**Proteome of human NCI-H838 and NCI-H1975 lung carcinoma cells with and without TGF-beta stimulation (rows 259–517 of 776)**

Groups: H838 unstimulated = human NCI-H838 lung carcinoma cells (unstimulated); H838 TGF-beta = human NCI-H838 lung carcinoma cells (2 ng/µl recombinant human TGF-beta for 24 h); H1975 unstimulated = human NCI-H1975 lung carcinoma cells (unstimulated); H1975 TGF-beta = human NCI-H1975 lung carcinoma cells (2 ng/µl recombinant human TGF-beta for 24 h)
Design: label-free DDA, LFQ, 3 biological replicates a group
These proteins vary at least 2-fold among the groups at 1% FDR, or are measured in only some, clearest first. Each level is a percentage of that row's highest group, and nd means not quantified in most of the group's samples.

| gene | description | H838 unstimulated | H838 TGF-beta | H1975 unstimulated | H1975 TGF-beta |
| --- | --- | --- | --- | --- | --- |
| SORD | Sorbitol dehydrogenase | 39 | 37 | 94 | 100 |
| CPPED1 | Serine/threonine-protein phosphatase CPPED1 | 22 | 21 | 100 | 52 |
| CAPZB | F-actin-capping protein subunit beta | 99 | 100 | 43 | 41 |
| WARS1 | Tryptophan--tRNA ligase, cytoplasmic | 41 | 41 | 99 | 100 |
| AP1G1 | AP-1 complex subunit gamma-1 | 37 | 34 | 85 | 100 |
| GFPT2 | Glutamine--fructose-6-phosphate aminotransferase [isomerizing] 2 | 29 | 22 | 61 | 100 |
| SHMT1 | Serine hydroxymethyltransferase, cytosolic | 32 | 29 | 100 | 74 |
| GFUS | GDP-L-fucose synthase | 98 | 100 | 38 | 44 |
| SARS1 | Serine--tRNA ligase, cytoplasmic | 97 | 100 | 41 | 41 |
| ILK | Scaffold protein ILK | 95 | 100 | 37 | 45 |
| SDF4 | 45 kDa calcium-binding protein | 100 | 95 | 47 | 29 |
| FUBP1 | Far upstream element-binding protein 1 | 100 | 96 | 42 | 37 |
| P3H1 | Prolyl 3-hydroxylase 1 | 100 | 82 | 19 | 25 |
| USP11 | Ubiquitin carboxyl-terminal hydrolase 11 | 100 | 90 | 19 | 35 |
| CTNND1 | Catenin delta-1 | 41 | 39 | 100 | 94 |
| SKP1 | S-phase kinase-associated protein 1 | 100 | 90 | 41 | 33 |
| HSPE1 | 10 kDa heat shock protein, mitochondrial | 100 | 99 | 46 | 36 |
| NUTF2 | Nuclear transport factor 2 | 100 | 93 | 37 | 33 |
| TPP2 | Tripeptidyl-peptidase 2 | 42 | 28 | 100 | 86 |
| GNA11 | Guanine nucleotide-binding protein subunit alpha-11 | 30 | 33 | 90 | 100 |
| GALM | Galactose mutarotase | 32 | 29 | 100 | 77 |
| KIF5B | Kinesin-1 heavy chain | 98 | 100 | 45 | 45 |
| CDV3 | Protein CDV3 homolog | 100 | 84 | 36 | 31 |
| ERP29 | Endoplasmic reticulum resident protein 29 | 100 | 96 | 51 | 36 |
| POFUT1 | GDP-fucose protein O-fucosyltransferase 1 | 100 | 99 | 43 | 36 |
| HSPA4L | Heat shock 70 kDa protein 4L | 31 | 27 | 100 | 52 |
| PDIA4 | Protein disulfide-isomerase A4 | 46 | 49 | 100 | 100 |
| GALNT2 | Polypeptide N-acetylgalactosaminyltransferase 2 | 100 | 98 | 36 | 52 |
| PBXIP1 | Pre-B-cell leukemia transcription factor-interacting protein 1 | 100 | 68 | 27 | 34 |
| PARVA | Alpha-parvin | 100 | 95 | 32 | 32 |
| FKBP11 | Peptidyl-prolyl cis-trans isomerase FKBP11 | 100 | 100 | 28 | 32 |
| AP2A2 | AP-2 complex subunit alpha-2 | 100 | 93 | 35 | 35 |
| QPRT | Nicotinate-nucleotide pyrophosphorylase [carboxylating] | 100 | 96 | 29 | 20 |
| PAPSS1 | Bifunctional 3'-phosphoadenosine 5'-phosphosulfate synthase 1 | 96 | 100 | 37 | 37 |
| FASN | Fatty acid synthase | 46 | 45 | 95 | 100 |
| NUMA1 | Nuclear mitotic apparatus protein 1 | 100 | 95 | 59 | 32 |
| DBN1 | Drebrin | 92 | 100 | 38 | 48 |
| CASK | Peripheral plasma membrane protein CASK | nd | 22 | 95 | 100 |
| HSP90AA1 | Heat shock protein HSP 90-alpha | 44 | 46 | 91 | 100 |
| SAE1 | SUMO-activating enzyme subunit 1 | 100 | 98 | 39 | 39 |
| PACSIN2 | Protein kinase C and casein kinase substrate in neurons protein 2 | 39 | 43 | 100 | 94 |
| CTSL | Procathepsin L | 97 | 100 | 31 | 27 |
| SMARCA4 | SWI/SNF-related matrix-associated actin-dependent regulator of chromatin subfamily A member 4 | 29 | 21 | 88 | 100 |
| LAMP2 | Lysosome-associated membrane glycoprotein 2 | 37 | 33 | 83 | 100 |
| YWHAH | 14-3-3 protein eta | 31 | 30 | 100 | 93 |
| SUGT1 | Protein SGT1 homolog | 96 | 100 | 42 | 42 |
| HTRA1 | Serine protease HTRA1 | 33 | 37 | 59 | 100 |
| SCAMP2 | Secretory carrier-associated membrane protein 2 | 37 | 34 | 76 | 100 |
| PRDX4 | Peroxiredoxin-4 | 40 | 42 | 99 | 100 |
| NEDD4 | E3 ubiquitin-protein ligase NEDD4 | 100 | 85 | 28 | 24 |
| STXBP3 | Syntaxin-binding protein 3 | 100 | 88 | 28 | 26 |
| SLC25A5 | ADP/ATP translocase 2 | 36 | 39 | 84 | 100 |
| RBM28 | RNA-binding protein 28 | 25 | 36 | 85 | 100 |
| SHPK | Sedoheptulokinase | 37 | 37 | 97 | 100 |
| ACAP2 | Arf-GAP with coiled-coil, ANK repeat and PH domain-containing protein 2 | 100 | 73 | 28 | nd |
| PRDX1 | Peroxiredoxin-1 | 83 | 100 | 41 | 44 |
| CLIC4 | Chloride intracellular channel protein 4 | 99 | 100 | 36 | 41 |
| GPS1 | COP9 signalosome complex subunit 1 | 100 | 99 | 53 | 30 |
| RALA | Ras-related protein Ral-A | 28 | 30 | 64 | 100 |
| GHITM | Growth hormone-inducible transmembrane protein | 33 | nd | 72 | 100 |
| ATP1B3 | Sodium/potassium-transporting ATPase subunit beta-3 | 100 | 100 | 38 | 31 |
| EBP | 3-beta-hydroxysteroid-Delta(8),Delta(7)-isomerase | 31 | 33 | 84 | 100 |
| ACO1 | Cytoplasmic aconitate hydratase | 42 | 42 | 83 | 100 |
| PCNA | Proliferating cell nuclear antigen | 47 | 44 | 100 | 91 |
| SLC25A6 | ADP/ATP translocase 3 | 45 | 46 | 91 | 100 |
| C11orf54 | Ester hydrolase C11orf54 | 100 | 88 | 30 | nd |
| GOLGA3 | Golgin subfamily A member 3 | 100 | 88 | 29 | 35 |
| PSMB5 | Proteasome subunit beta type-5 | 93 | 100 | 43 | 55 |
| DOCK7 | Dedicator of cytokinesis protein 7 | 100 | 76 | 25 | 26 |
| OGA | Protein O-GlcNAcase | 33 | 27 | 75 | 100 |
| PDCD5 | Programmed cell death protein 5 | 100 | 99 | 42 | 26 |
| ATP5PB | ATP synthase peripheral stalk subunit b, mitochondrial | 100 | 97 | 31 | 24 |
| NAXE | NAD(P)H-hydrate epimerase | 100 | 76 | 45 | 28 |
| DPY19L1 | Protein C-mannosyl-transferase DPY19L1 | 29 | 37 | 58 | 100 |
| TIMM50 | Mitochondrial import inner membrane translocase subunit TIM50 | 100 | 91 | 45 | 33 |
| TUBB6 | Tubulin beta-6 chain | 97 | 100 | 39 | 43 |
| SUPT6H | Transcription elongation factor SPT6 | 34 | 30 | 100 | 95 |
| PLS3 | Plastin-3 | 43 | 51 | 88 | 100 |
| ITPA | Inosine triphosphate pyrophosphatase | 90 | 100 | 38 | 32 |
| LDLR | Low-density lipoprotein receptor | 46 | 39 | 97 | 100 |
| DIAPH1 | Protein diaphanous homolog 1 | 43 | 41 | 100 | 94 |
| TNPO3 | Transportin-3 | 37 | 32 | 100 | 93 |
| ATP6V1A | V-type proton ATPase catalytic subunit A | 100 | 93 | 49 | 48 |
| GNAI2 | Guanine nucleotide-binding protein G(i) subunit alpha-2 | 45 | 40 | 87 | 100 |
| ANP32E | Acidic leucine-rich nuclear phosphoprotein 32 family member E | 100 | 88 | 32 | nd |
| RBM12B | RNA-binding protein 12B | 100 | 75 | 33 | 28 |
| HP1BP3 | Heterochromatin protein 1-binding protein 3 | 100 | 98 | 41 | 42 |
| PTBP3 | Polypyrimidine tract-binding protein 3 | 39 | 41 | 100 | 81 |
| ATP5MF | ATP synthase F(0) complex subunit f, mitochondrial | 100 | 81 | 55 | 35 |
| GPI | Glucose-6-phosphate isomerase | 99 | 100 | 48 | 45 |
| TRIP10 | Cdc42-interacting protein 4 | 96 | 100 | 42 | 44 |
| DHX29 | ATP-dependent RNA helicase DHX29 | 54 | 33 | 96 | 100 |
| ITGA3 | Integrin alpha-3 | 43 | 41 | 100 | 93 |
| EZR | Ezrin | 47 | 50 | 97 | 100 |
| LGALS1 | Galectin-1 | 40 | 46 | 87 | 100 |
| ITGA5 | Integrin alpha-5 | 26 | 26 | 30 | 100 |
| TMEM14C | Transmembrane protein 14C | 100 | 84 | 46 | 31 |
| STAT3 | Signal transducer and activator of transcription 3 | 100 | 99 | 46 | 47 |
| GPRC5A | Retinoic acid-induced protein 3 | 35 | 45 | 100 | 96 |
| FHOD1 | FH1/FH2 domain-containing protein 1 | 44 | 45 | 65 | 100 |
| LPP | Lipoma-preferred partner | 98 | 100 | 29 | 42 |
| NME3 | Nucleoside diphosphate kinase 3 | 100 | 90 | 34 | nd |
| CAT | Catalase | 100 | 98 | 58 | 43 |
| IQGAP1 | Ras GTPase-activating-like protein IQGAP1 | 100 | 95 | 52 | 48 |
| AP1B1 | AP-1 complex subunit beta-1 | 50 | 43 | 92 | 100 |
| MVD | Diphosphomevalonate decarboxylase | 42 | 40 | 100 | 97 |
| UBE2V1 | Ubiquitin-conjugating enzyme E2 variant 1 | 100 | 99 | 42 | 38 |
| SH3KBP1 | SH3 domain-containing kinase-binding protein 1 | 43 | 47 | 70 | 100 |
| CSTF3 | Cleavage stimulation factor subunit 3 | 100 | 95 | 49 | 20 |
| TOP1 | DNA topoisomerase 1 | 43 | 46 | 100 | 97 |
| H1-10 | Histone H1.10 | 35 | 36 | 100 | 75 |
| DIDO1 | Death-inducer obliterator 1 | 96 | 100 | 47 | 33 |
| CDK1 | Cyclin-dependent kinase 1 | 42 | 42 | 100 | 71 |
| ISOC2 | Isochorismatase domain-containing protein 2 | 37 | 24 | 100 | 50 |
| ACAA1 | 3-ketoacyl-CoA thiolase, peroxisomal | 44 | 42 | 100 | 87 |
| MAPRE1 | Microtubule-associated protein RP/EB family member 1 | 98 | 100 | 47 | 39 |
| FAM3C | Protein FAM3C | 33 | 39 | 100 | 77 |
| ARPC3 | Actin-related protein 2/3 complex subunit 3 | 100 | 87 | 44 | 35 |
| ESYT1 | Extended synaptotagmin-1 | 48 | 48 | 84 | 100 |
| ANXA5 | Annexin A5 | 97 | 100 | 47 | 50 |
| GPHN | Gephyrin | 31 | 39 | 98 | 100 |
| LUZP1 | Leucine zipper protein 1 | 84 | 100 | 20 | 29 |
| RTN4 | Reticulon-4 | 38 | 47 | 59 | 100 |
| PDLIM7 | PDZ and LIM domain protein 7 | 75 | 90 | 46 | 100 |
| SERPINB1 | Leukocyte elastase inhibitor | 48 | 45 | 100 | 98 |
| LYN | Tyrosine-protein kinase Lyn | 34 | 29 | 100 | 92 |
| DSP | Desmoplakin | 40 | 41 | 97 | 100 |
| OGT | UDP-N-acetylglucosamine--peptide N-acetylglucosaminyltransferase 110 kDa subunit | 90 | 100 | 58 | 38 |
| BCAP31 | B-cell receptor-associated protein 31 | 38 | 41 | 72 | 100 |
| ADAR | Double-stranded RNA-specific adenosine deaminase | 48 | 51 | 100 | 98 |
| PPA1 | Inorganic pyrophosphatase | 48 | 45 | 100 | 93 |
| CAVIN1 | Caveolae-associated protein 1 | 43 | 43 | 72 | 100 |
| DIS3 | Exosome complex exonuclease RRP44 | 100 | 92 | 26 | 31 |
| GNL2 | Nucleolar GTP-binding protein 2 | nd | 30 | 84 | 100 |
| ANXA3 | Annexin A3 | 52 | 48 | 100 | 97 |
| IPO5 | Importin-5 | 50 | 46 | 88 | 100 |
| RFC2 | Replication factor C subunit 2 | 16 | 23 | 100 | 83 |
| POP1 | Ribonucleases P/MRP protein subunit POP1 | 44 | 44 | 93 | 100 |
| MYBBP1A | Myb-binding protein 1A | 47 | 47 | 84 | 100 |
| OCIAD1 | OCIA domain-containing protein 1 | 100 | 85 | 33 | nd |
| STAT2 | Signal transducer and activator of transcription 2 | 100 | 82 | 34 | nd |
| ADISSP | Adipose-secreted signaling protein | 46 | 31 | 100 | 96 |
| ATP5PD | ATP synthase peripheral stalk subunit d, mitochondrial | 100 | 89 | 43 | 33 |
| AGPS | Alkyldihydroxyacetonephosphate synthase, peroxisomal | 92 | 100 | 48 | 59 |
| DNAJA2 | DnaJ homolog subfamily A member 2 | 100 | 94 | 56 | 37 |
| STXBP2 | Syntaxin-binding protein 2 | 36 | 32 | 100 | 76 |
| GBE1 | 1,4-alpha-glucan-branching enzyme | 97 | 100 | 46 | 53 |
| AGTRAP | Type-1 angiotensin II receptor-associated protein | 95 | 100 | 29 | 42 |
| OXSR1 | Serine/threonine-protein kinase OSR1 | 100 | 100 | 46 | 50 |
| RRP9 | U3 small nucleolar RNA-interacting protein 2 | 37 | 40 | 86 | 100 |
| HMGN1 | Non-histone chromosomal protein HMG-14 | 96 | 100 | 44 | 33 |
| PAFAH1B2 | Platelet-activating factor acetylhydrolase IB subunit alpha2 | 100 | 98 | 48 | 40 |
| BZW2 | eIF5-mimic protein 1 | 34 | 36 | 72 | 100 |
| CBX5 | Chromobox protein homolog 5 | 38 | 39 | 100 | 83 |
| GET3 | ATPase GET3 | 49 | 49 | 98 | 100 |
| BZW1 | eIF5-mimic protein 2 | 35 | 40 | 61 | 100 |
| ANPEP | Aminopeptidase N | 92 | 100 | 46 | 60 |
| DYNC1LI1 | Cytoplasmic dynein 1 light intermediate chain 1 | 99 | 100 | 52 | 44 |
| PSMB6 | Proteasome subunit beta type-6 | 86 | 100 | 48 | 54 |
| DNAJA1 | DnaJ homolog subfamily A member 1 | 99 | 100 | 56 | 47 |
| ADK | Adenosine kinase | 48 | 46 | 100 | 92 |
| PFKM | ATP-dependent 6-phosphofructokinase, muscle type | 100 | 97 | 48 | 49 |
| DUT | Deoxyuridine 5'-triphosphate nucleotidohydrolase, mitochondrial | 100 | 76 | 72 | 41 |
| DHX30 | ATP-dependent RNA helicase DHX30 | 100 | 100 | 51 | 47 |
| NDUFS1 | NADH-ubiquinone oxidoreductase 75 kDa subunit, mitochondrial | 50 | 49 | 95 | 100 |
| GLS | Glutaminase kidney isoform, mitochondrial | 50 | 55 | 86 | 100 |
| SSB | Lupus La protein | 100 | 95 | 45 | 42 |
| PLOD1 | Procollagen-lysine,2-oxoglutarate 5-dioxygenase 1 | 93 | 100 | 45 | 54 |
| CTSZ | Cathepsin Z | 89 | 100 | 42 | 44 |
| NDUFV1 | NADH dehydrogenase [ubiquinone] flavoprotein 1, mitochondrial | 45 | 44 | 100 | 93 |
| UBE3C | Ubiquitin-protein ligase E3C | 45 | 34 | 86 | 100 |
| EEF2 | Elongation factor 2 | 49 | 52 | 86 | 100 |
| RHEB | GTP-binding protein Rheb | 47 | 45 | 100 | 98 |
| CARHSP1 | Calcium-regulated heat-stable protein 1 | 100 | 87 | 47 | 33 |
| HSD17B11 | Estradiol 17-beta-dehydrogenase 11 | 100 | 89 | 46 | 41 |
| SNX27 | Sorting nexin-27 | 40 | 47 | 83 | 100 |
| DYNLRB1/DYNLRB2 | Dynein light chain roadblock-type 1 | 100 | 87 | 53 | 43 |
| BANF1 | Barrier-to-autointegration factor | 100 | 73 | 45 | 26 |
| SLK | STE20-like serine/threonine-protein kinase | 49 | 47 | 100 | 98 |
| UGGT1 | UDP-glucose:glycoprotein glucosyltransferase 1 | 100 | 96 | 48 | 51 |
| EPDR1 | Mammalian ependymin-related protein 1 | 100 | 95 | nd | 38 |
| TCOF1 | Treacle protein | 39 | 41 | 82 | 100 |
| PALLD | Palladin | 58 | 69 | 43 | 100 |
| NHERF1 | Na(+)/H(+) exchange regulatory cofactor NHE-RF1 | 45 | 39 | 100 | 83 |
| STAU1 | Double-stranded RNA-binding protein Staufen homolog 1 | 100 | 91 | 62 | 44 |
| HIBADH | 3-hydroxyisobutyrate dehydrogenase, mitochondrial | 49 | 47 | 100 | 87 |
| CLASP2 | CLIP-associating protein 2 | 100 | 91 | 27 | 31 |
| TPT1 | Translationally-controlled tumor protein | 93 | 100 | 53 | 46 |
| TUBB | Tubulin beta chain | 95 | 100 | 51 | 49 |
| CSRP1 | Cysteine and glycine-rich protein 1 | 95 | 100 | 47 | 52 |
| SLC2A3/SLC2A14 | Solute carrier family 2, facilitated glucose transporter member 3 | 100 | 91 | 40 | 40 |
| UBR4 | E3 ubiquitin-protein ligase UBR4 | 100 | 96 | 49 | 64 |
| PCMT1 | Protein-L-isoaspartate(D-aspartate) O-methyltransferase | 100 | 92 | 52 | 43 |
| TPM4 | Tropomyosin alpha-4 chain | 100 | 96 | 40 | 50 |
| ARF6 | ADP-ribosylation factor 6 | 35 | 45 | 100 | 97 |
| BLVRB | Flavin reductase (NADPH) | 100 | 89 | 47 | 41 |
| PACS1 | Phosphofurin acidic cluster sorting protein 1 | 95 | 100 | nd | 35 |
| RELCH | RAB11-binding protein RELCH | 37 | 33 | 76 | 100 |
| TMA7 | Translation machinery-associated protein 7 | 100 | 98 | nd | 30 |
| TJP1 | Tight junction protein 1 | 45 | 50 | 81 | 100 |
| PNPLA6 | Patatin-like phospholipase domain-containing protein 6 | 100 | 97 | 47 | 54 |
| RFC5 | Replication factor C subunit 5 | 38 | 36 | 100 | 74 |
| UBE2E1/UBE2E3 | Ubiquitin-conjugating enzyme E2 E1 | 90 | 100 | 37 | nd |
| SNX1 | Sorting nexin-1 | 100 | 98 | 43 | 38 |
| SP100 | Nuclear autoantigen Sp-100 | 39 | 40 | 76 | 100 |
| FABP5 | Fatty acid-binding protein 5 | 49 | 50 | 100 | 88 |
| RDX | Radixin | 87 | 100 | 48 | 54 |
| MTA1 | Metastasis-associated protein MTA1 | 92 | 100 | 38 | nd |
| ARFGEF1 | Brefeldin A-inhibited guanine nucleotide-exchange protein 1 | 37 | 30 | 97 | 100 |
| WDR6 | tRNA (34-2'-O)-methyltransferase regulator WDR6 | 98 | 100 | 34 | nd |
| PES1 | Pescadillo homolog | 47 | 52 | 100 | 99 |
| PTPN23 | Tyrosine-protein phosphatase non-receptor type 23 | 95 | 100 | 45 | 36 |
| HEATR5A | HEAT repeat-containing protein 5A | 100 | 76 | 51 | 41 |
| PPP5C | Serine/threonine-protein phosphatase 5 | 100 | 94 | 58 | 47 |
| CYB5A | Cytochrome b5 | nd | nd | 100 | 39 |
| NPTN | Neuroplastin | 96 | 100 | 43 | 42 |
| CLNS1A | Methylosome subunit pICln | 100 | 97 | 41 | nd |
| AIFM2 | Ferroptosis suppressor protein 1 | 100 | 77 | 37 | nd |
| ZNF638 | Zinc finger protein 638 | 100 | 70 | 41 | 26 |
| CPT1A | Carnitine O-palmitoyltransferase 1, liver isoform | 100 | 92 | 49 | 49 |
| PPME1 | Protein phosphatase methylesterase 1 | 99 | 100 | 46 | 46 |
| STK10 | Serine/threonine-protein kinase 10 | 41 | 32 | 66 | 100 |
| B4GALT1 | Beta-1,4-galactosyltransferase 1 | 37 | nd | 49 | 100 |
| HTATIP2 | Protein HTATIP2 | 87 | 100 | 51 | 42 |
| PSMA5 | Proteasome subunit alpha type-5 | 100 | 89 | 50 | 48 |
| HNRNPUL2 | Heterogeneous nuclear ribonucleoprotein U-like protein 2 | 45 | 56 | 96 | 100 |
| BRAT1 | Integrator complex assembly factor BRAT1 | 32 | 32 | 100 | 75 |
| LMO7 | LIM domain only protein 7 | nd | nd | 100 | 23 |
| DUSP12 | Dual specificity protein phosphatase 12 | 100 | 92 | 51 | 39 |
| ACOT1 | Acyl-coenzyme A thioesterase 1 | 47 | 46 | 100 | 92 |
| EIF4H | Eukaryotic translation initiation factor 4H | 50 | 60 | 100 | 97 |
| GNB2 | Guanine nucleotide-binding protein G(I)/G(S)/G(T) subunit beta-2 | 46 | 49 | 80 | 100 |
| EIF1AD | Probable RNA-binding protein EIF1AD | 80 | 100 | 34 | 68 |
| SLC1A5 | Neutral amino acid transporter B(0) | 86 | 100 | 49 | 51 |
| RANBP1 | Ran-specific GTPase-activating protein | 50 | 45 | 100 | 84 |
| SNRPD2 | Small nuclear ribonucleoprotein Sm D2 | 100 | 94 | 48 | 44 |
| CASP8 | Caspase-8 | 100 | 89 | 57 | 39 |
| PPP2R5E | Serine/threonine-protein phosphatase 2A 56 kDa regulatory subunit epsilon isoform | 45 | 48 | 89 | 100 |
| TERF2IP | Telomeric repeat-binding factor 2-interacting protein 1 | 100 | 85 | 37 | nd |
| EPHA2 | Ephrin type-A receptor 2 | 41 | nd | 72 | 100 |
| VAPA | Vesicle-associated membrane protein-associated protein A | 100 | 91 | 69 | 43 |
| YWHAB | 14-3-3 protein beta/alpha | 100 | 90 | 44 | 36 |
| ANXA1 | Annexin A1 | 51 | 47 | 100 | 69 |
| AASDHPPT | L-aminoadipate-semialdehyde dehydrogenase-phosphopantetheinyl transferase | 89 | 100 | 65 | 43 |
| LARP4B | La-related protein 4B | 100 | 92 | 38 | nd |
| NUBP2 | Cytosolic Fe-S cluster assembly factor NUBP2 | 54 | 41 | 100 | 78 |
| ESYT2 | Extended synaptotagmin-2 | 55 | 49 | 100 | 97 |
| TOLLIP | Toll-interacting protein | 46 | 48 | 100 | 79 |
| CT45A2/CT45A9/CT45A8/… | Cancer/testis antigen family 45 member A2 | 93 | 100 | 47 | 45 |
| HEXIM1 | Protein HEXIM1 | 94 | 100 | 41 | nd |
| MCAM | Cell surface glycoprotein MUC18 | 45 | 46 | 51 | 100 |
| PI4K2A | Phosphatidylinositol 4-kinase type 2-alpha | 38 | nd | 75 | 100 |
| ERO1A | ERO1-like protein alpha | 53 | 50 | 100 | 85 |
| RCN2 | Reticulocalbin-2 | 100 | 87 | 34 | nd |
| PSMD8 | 26S proteasome non-ATPase regulatory subunit 8 | 100 | 92 | 60 | 40 |
| BCS1L | Mitochondrial chaperone BCS1 | 49 | 43 | 100 | 93 |
| VAPB | Vesicle-associated membrane protein-associated protein B/C | 100 | 95 | 60 | 46 |
| H2AC1/H2AX | Histone H2A type 1-A | 100 | 76 | 55 | 37 |
| NUDT5 | ADP-sugar pyrophosphatase | 93 | 100 | 56 | 50 |